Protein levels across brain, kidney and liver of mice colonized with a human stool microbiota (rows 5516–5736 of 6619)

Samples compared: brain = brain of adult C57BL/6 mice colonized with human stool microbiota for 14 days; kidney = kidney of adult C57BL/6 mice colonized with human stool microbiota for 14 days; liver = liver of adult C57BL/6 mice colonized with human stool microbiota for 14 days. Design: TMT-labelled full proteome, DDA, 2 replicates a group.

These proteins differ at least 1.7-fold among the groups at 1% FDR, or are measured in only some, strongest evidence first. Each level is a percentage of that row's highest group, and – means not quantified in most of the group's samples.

Symbol,Protein name,brain,kidney,liver
Mapk12,Mitogen-activated protein kinase 12,51,100,66
Cdc23,Cell division cycle protein 23 homolog,100,66,51
Ftsj1,tRNA (cytidine(32)/guanosine(34)-2'-O)-methyltransferase,52,90,100
Mcm4,DNA replication licensing factor MCM4,51,74,100
Fam210a,Protein FAM210A,100,73,51
Ube2v2,Ubiquitin-conjugating enzyme E2 variant 2,100,52,52
Sult2b1,Sulfotransferase 2B1,51,63,100
Lars2,"Probable leucine--tRNA ligase, mitochondrial",52,100,55
Sft2d3,Vesicle transport protein SFT2C,51,100,85
Mgat3,"Beta-1,4-mannosyl-glycoprotein 4-beta-N-acetylglucosaminyltransferase",51,100,76
Magee2,MAGE family member E2,100,51,62
Trim23,E3 ubiquitin-protein ligase TRIM23,100,56,52
Ptrh2,"Peptidyl-tRNA hydrolase 2, mitochondrial",51,67,100
Trit1,tRNA dimethylallyltransferase,51,74,100
Rab11fip4,Rab11 family-interacting protein 4,50,100,56
Gnb3,Guanine nucleotide-binding protein G(I)/G(S)/G(T) subunit beta-3,100,35,42
Myh14,Myosin-14,75,100,51
Prcp,Lysosomal Pro-X carboxypeptidase,52,100,88
Kdr,Vascular endothelial growth factor receptor 2,51,100,79
Casp1,Caspase-1,51,100,78
Kcnn2,Small conductance calcium-activated potassium channel protein 2,100,52,56
Mtss1,Protein MTSS 1,71,51,100
Eif4ebp1,Eukaryotic translation initiation factor 4E-binding protein 1,52,54,100
Mgll,Monoglyceride lipase,100,52,97
Frs2,Fibroblast growth factor receptor substrate 2,100,53,52
Camta1,Calmodulin-binding transcription activator 1,100,52,54
Stk24,Serine/threonine-protein kinase 24,95,100,52
Itgb3,Integrin beta-3,50,75,100
Pgm2,Phosphopentomutase,52,100,85
Gpatch4,G patch domain-containing protein 4,54,52,100
Kcnt2,Potassium channel subfamily T member 2,100,52,59
Vrk3,Serine/threonine-protein kinase VRK3,52,100,84
Akap13,A-kinase anchor protein 13,52,88,100
Heatr6,HEAT repeat-containing protein 6,51,76,100
Cep97,Centrosomal protein of 97 kDa,100,62,51
Zhx3,Zinc fingers and homeoboxes protein 3,52,89,100
Mmab,Corrinoid adenosyltransferase MMAB,52,58,100
Prep,Prolyl endopeptidase,73,51,100
Vstm2b,V-set and transmembrane domain-containing protein 2B,49,41,100
Nxt2,NTF2-related export protein 2,45,53,100
Afg2b,ATPase family gene 2 protein homolog B,51,81,100
Dnase1l1,Deoxyribonuclease-1-like 1,48,100,54
Lama4,Laminin subunit alpha-4,61,100,52
Aktip,AKT-interacting protein,98,100,48
Ndufa2,NADH dehydrogenase [ubiquinone] 1 alpha subcomplex subunit 2,67,100,51
Eif4e,Eukaryotic translation initiation factor 4E,51,76,100
Lurap1l,Leucine rich adaptor protein 1-like,52,55,100
Tomm34,Mitochondrial import receptor subunit TOM34,100,52,54
Dars1,"Aspartate--tRNA ligase, cytoplasmic",52,64,100
Cacnb3,Voltage-dependent L-type calcium channel subunit beta-3,100,49,55
Tigar,"Fructose-2,6-bisphosphatase TIGAR",100,52,59
Hdhd2,Haloacid dehalogenase-like hydrolase domain-containing protein 2,100,65,52
Strbp,Spermatid perinuclear RNA-binding protein,100,58,52
Exoc3,Exocyst complex component 3,100,77,51
Tsc2,Tuberin,100,57,52
Bola3,BolA-like protein 3,51,100,89
Immp1l,Mitochondrial inner membrane protease subunit 1,51,69,100
Ift25,Intraflagellar transport protein 25 homolog,52,100,65
P20040,"H-2 class II histocompatibility antigen, E-Q beta chain",51,100,76
Cdyl2,Chromodomain Y-like protein 2,44,54,100
R3hdm4,R3H domain-containing protein 4,41,40,100
Kpna1,Importin subunit alpha-5,100,52,94
Atp7a,Copper-transporting ATPase 1,52,100,55
Timm50,Mitochondrial import inner membrane translocase subunit TIM50,52,100,56
Fdxr,"NADPH:adrenodoxin oxidoreductase, mitochondrial",52,71,100
Fli1,Friend leukemia integration 1 transcription factor,51,100,74
Pebp1,Phosphatidylethanolamine-binding protein 1,100,74,52
Rnase4,Ribonuclease 4,45,92,100
Nxn,Nucleoredoxin,100,66,52
Atpaf1,ATP synthase mitochondrial F1 complex assembly factor 1,100,91,52
Znf131,Zinc finger protein 131,52,69,100
Mrps23,Small ribosomal subunit protein mS23,52,100,96
Dapk3,Death-associated protein kinase 3,100,72,52
Ric8a,Chaperone Ric-8A,100,52,61
Foxk2,Forkhead box protein K2,100,54,52
Thap12,52 kDa repressor of the inhibitor of the protein kinase,100,62,52
Lpcat2,Lysophosphatidylcholine acyltransferase 2,100,52,63
Parp4,Protein mono-ADP-ribosyltransferase PARP4,52,90,100
Pomt1,Protein O-mannosyl-transferase 1,52,73,100
N4bp2l2,NEDD4-binding protein 2-like 2,40,86,100
Rgl3,Ral guanine nucleotide dissociation stimulator-like 3,52,100,81
Itga7,Integrin alpha-7,96,100,52
Adck2,Uncharacterized aarF domain-containing protein kinase 2,52,100,79
Map3k13,Mitogen-activated protein kinase kinase kinase 13,100,52,64
Ccdc8,Coiled-coil domain-containing protein 8 homolog,50,69,100
Def6,Differentially expressed in FDCP 6,100,89,47
Pfkfb3,"6-phosphofructo-2-kinase/fructose-2, 6-biphosphatase 3 splice variant 2",52,57,100
Pms1,"PMS1 homolog 1, mismatch repair system component",52,58,100
Spty2d1,Protein SPT2 homolog,52,83,100
Cilk1,Serine/threonine-protein kinase ICK,53,99,100
Ppp2r2d,Serine/threonine-protein phosphatase 2A 55 kDa regulatory subunit B delta isoform,100,53,54
Slc12a9,Solute carrier family 12 member 9,100,97,53
Hdac4,Histone deacetylase 4,100,52,59
Dmxl1,DmX-like protein 1,83,100,52
Mpv17l2,Mpv17-like protein 2,52,100,73
Bag5,BAG family molecular chaperone regulator 5,100,52,63
Tbc1d9,TBC1 domain family member 9,100,62,52
Ppm1d,Protein phosphatase 1D,100,85,52
Ufsp2,Ufm1-specific protease 2,52,82,100
Gga2,ADP-ribosylation factor-binding protein GGA2,52,100,71
Pcdh19,Protocadherin-19,100,52,52
Myzap,Myocardial zonula adherens protein,52,100,75
Nap1l1,Nucleosome assembly protein 1-like 1,100,71,52
Trappc3,Trafficking protein particle complex subunit 3,100,70,52
Slc46a1,Proton-coupled folate transporter,51,100,83
Cavin3,Caveolae-associated protein 3,60,100,52
Mri1,Methylthioribose-1-phosphate isomerase,52,60,100
Hsdl1,Inactive hydroxysteroid dehydrogenase-like protein 1,100,58,52
Hnrnpa0,Heterogeneous nuclear ribonucleoprotein A0,100,68,52
St8sia1,"Alpha-N-acetylneuraminide alpha-2,8-sialyltransferase",72,100,52
Rab4b,Ras-related protein Rab-4B,100,52,46
Fbxo21,F-box only protein 21,100,52,89
Coq10a,Coenzyme Q10A,52,100,58
Mrpl53,Large ribosomal subunit protein mL53,52,100,90
Nemp1,Nuclear envelope integral membrane protein 1,52,100,77
Mllt6,Myeloid/lymphoid or mixed-lineage leukemia,100,85,48
Lrrc8c,Volume-regulated anion channel subunit LRRC8C,100,55,53
Icmt,Protein-S-isoprenylcysteine O-methyltransferase,100,54,53
Megf8,Multiple epidermal growth factor-like domains protein 8,100,52,59
Zfpm1,Zinc finger protein ZFPM1,66,52,100
Synj2,Synaptojanin-2,100,54,52
Dicer1,Endoribonuclease Dicer,52,60,100
BC035947,BC035947 protein,48,100,48
Ei24,Etoposide-induced protein 2.4,52,65,100
Fgfr1op2,FGFR1 oncogene partner 2 homolog,100,64,52
Cdh7,Cadherin-7,100,54,52
Uba1,Ubiquitin-like modifier-activating enzyme 1,100,52,65
Mrpl58,Large ribosomal subunit protein mL62,52,100,90
Coa3,"Cytochrome c oxidase assembly factor 3 homolog, mitochondrial",53,100,54
Ptprc,Receptor-type tyrosine-protein phosphatase C,53,97,100
Pfkfb2,"6-phosphofructo-2-kinase/fructose-2,6-bisphosphatase 2",100,56,53
Dld,"Dihydrolipoyl dehydrogenase, mitochondrial",56,100,53
Atg13,Autophagy-related protein 13,100,52,72
Nsd2,Histone-lysine N-methyltransferase NSD2,100,67,52
Arrb2,Beta-arrestin-2,100,51,89
Pnp2,Purine nucleoside phosphorylase,49,98,100
Nr2c2ap,Nuclear receptor 2C2-associated protein,52,82,100
Peg3,Paternally-expressed gene 3 protein,100,56,50
Ccdc28a,Coiled-coil domain-containing 28A,100,54,53
Mrps22,Small ribosomal subunit protein mS22,53,100,91
Snrk,SNF-related serine/threonine-protein kinase,100,52,68
Gpd1,"Glycerol-3-phosphate dehydrogenase [NAD(+)], cytoplasmic",50,97,100
Rab3il1,Guanine nucleotide exchange factor for Rab-3A,53,100,57
D2hgdh,"D-2-hydroxyglutarate dehydrogenase, mitochondrial",52,100,72
Cdk18,Cyclin-dependent kinase 18,100,53,53
Cmtm4,CKLF-like MARVEL transmembrane domain-containing protein 4,100,78,52
Igsf5,Immunoglobulin superfamily member 5,46,100,47
Slc34a2,Sodium-dependent phosphate transport protein 2B,44,96,100
Dhx37,DEAH (Asp-Glu-Ala-His) box polypeptide 37,53,96,100
Eif3a,Eukaryotic translation initiation factor 3 subunit A,52,74,100
Ifnar2,Interferon alpha/beta receptor 2,53,92,100
Col25a1,Collagen alpha-1(XXV) chain,100,39,65
Lrrc61,Leucine-rich repeat-containing protein 61,73,100,52
Man1a2,"Mannosyl-oligosaccharide 1,2-alpha-mannosidase IB",100,52,89
Crhbp,Corticotropin-releasing factor-binding protein,100,49,53
Fhdc1,FH2 domain-containing protein 1,100,52,60
Ptprb,Receptor-type tyrosine-protein phosphatase beta,52,89,100
Nap1l4,Nucleosome assembly protein 1-like 4,100,56,53
Alk,ALK tyrosine kinase receptor,71,52,100
Wasf2,Actin-binding protein WASF2,52,100,79
Esrrg,Estrogen-related receptor gamma,52,100,62
Inhbe,Inhibin beta E chain,45,75,100
Srsf9,Serine/arginine-rich splicing factor 9,53,100,90
Tmub1,Transmembrane and ubiquitin-like domain-containing protein 1,100,54,53
Pitrm1,"Presequence protease, mitochondrial",52,100,79
Clstn2,Calsyntenin-2,100,76,52
Usp13,Ubiquitin carboxyl-terminal hydrolase 13,100,57,53
Lamp1,Lysosome-associated membrane glycoprotein 1,52,100,61
Mapk8ip2,C-Jun-amino-terminal kinase-interacting protein 2,100,50,58
Parp16,Protein mono-ADP-ribosyltransferase PARP16,52,82,100
Zng1,Zinc-regulated GTPase metalloprotein activator 1,52,71,100
Slc30a5,Proton-coupled zinc antiporter SLC30A5,53,100,55
Dnajc4,DnaJ homolog subfamily C member 4,43,100,66
Ift88,Intraflagellar transport protein 88 homolog,100,97,53
Prmt6,Protein arginine N-methyltransferase 6,51,59,100
Efcc1,EF-hand and coiled-coil domain-containing protein 1,50,100,56
Rps19bp1,Active regulator of SIRT1,52,76,100
Ctnnbip1,Beta-catenin-interacting protein 1,100,64,43
Lmbrd2,G-protein coupled receptor-associated protein LMBRD2,100,91,53
Tln2,Talin-2,100,77,52
Carmil1,F-actin-uncapping protein LRRC16A,87,100,53
Pgam1,Phosphoglycerate mutase 1,100,58,53
Fam136a,Protein FAM136A,49,56,100
Rab24,Ras-related protein Rab-24,100,71,52
Ccdc88b,Coiled-coil domain-containing protein 88B,51,62,100
Pdcd4,Programmed cell death protein 4,43,69,100
Cfl2,Cofilin-2,100,52,72
Atl3,Atlastin-3,52,59,100
Kctd3,BTB/POZ domain-containing protein KCTD3,100,49,58
Heatr5a,HEAT repeat-containing protein 5A,53,97,100
Sf3b5,Splicing factor 3B subunit 5,50,75,100
Jup,Junction plakoglobin,52,81,100
Gpd1l,Glycerol-3-phosphate dehydrogenase 1-like protein,100,56,53
Kmt5c,Histone-lysine N-methyltransferase KMT5C,53,100,92
Stau1,Double-stranded RNA-binding protein Staufen homolog 1,52,63,100
Ctsb,Cathepsin B,50,74,100
Klhl17,Kelch-like protein 17,55,52,100
Atp2c1,Calcium-transporting ATPase type 2C member 1,100,66,52
Aldh18a1,Delta-1-pyrroline-5-carboxylate synthase,100,51,52
Q3U6N9,UPF0488 protein C8orf33 homolog,53,100,100
Cul7,Cullin-7,100,70,52
Fbxo30,F-box only protein 30,52,74,100
Nop56,Nucleolar protein 56,53,55,100
Sorbs3,Vinexin,53,99,100
Pbdc1,Protein PBDC1,100,54,53
Gramd1a,Protein Aster-A,100,48,74
Chml,Rab proteins geranylgeranyltransferase component A 2,100,53,89
Gm55978,Small integral membrane protein 39,100,59,53
Sdsl,Serine dehydratase-like,100,52,78
Dok2,Docking protein 2,52,71,100
Acsf3,"Malonate--CoA ligase ACSF3, mitochondrial",52,100,74
Prdm15,PR domain zinc finger protein 15,53,100,61
Pard6b,Partitioning defective 6 homolog beta,59,100,53
Pfdn4,Prefoldin subunit 4,100,70,52
Noc2l,Nucleolar complex protein 2 homolog,52,78,100
Notch2,Neurogenic locus notch homolog protein 2,53,98,100
Ndufs1,"NADH-ubiquinone oxidoreductase 75 kDa subunit, mitochondrial",67,100,52
Eif2s3x,"Eukaryotic translation initiation factor 2 subunit 3, X-linked",52,70,100
Chka,Choline kinase alpha,53,57,100
Elp6,Elongator complex protein 6,100,53,62
Utp3,Something about silencing protein 10,52,74,100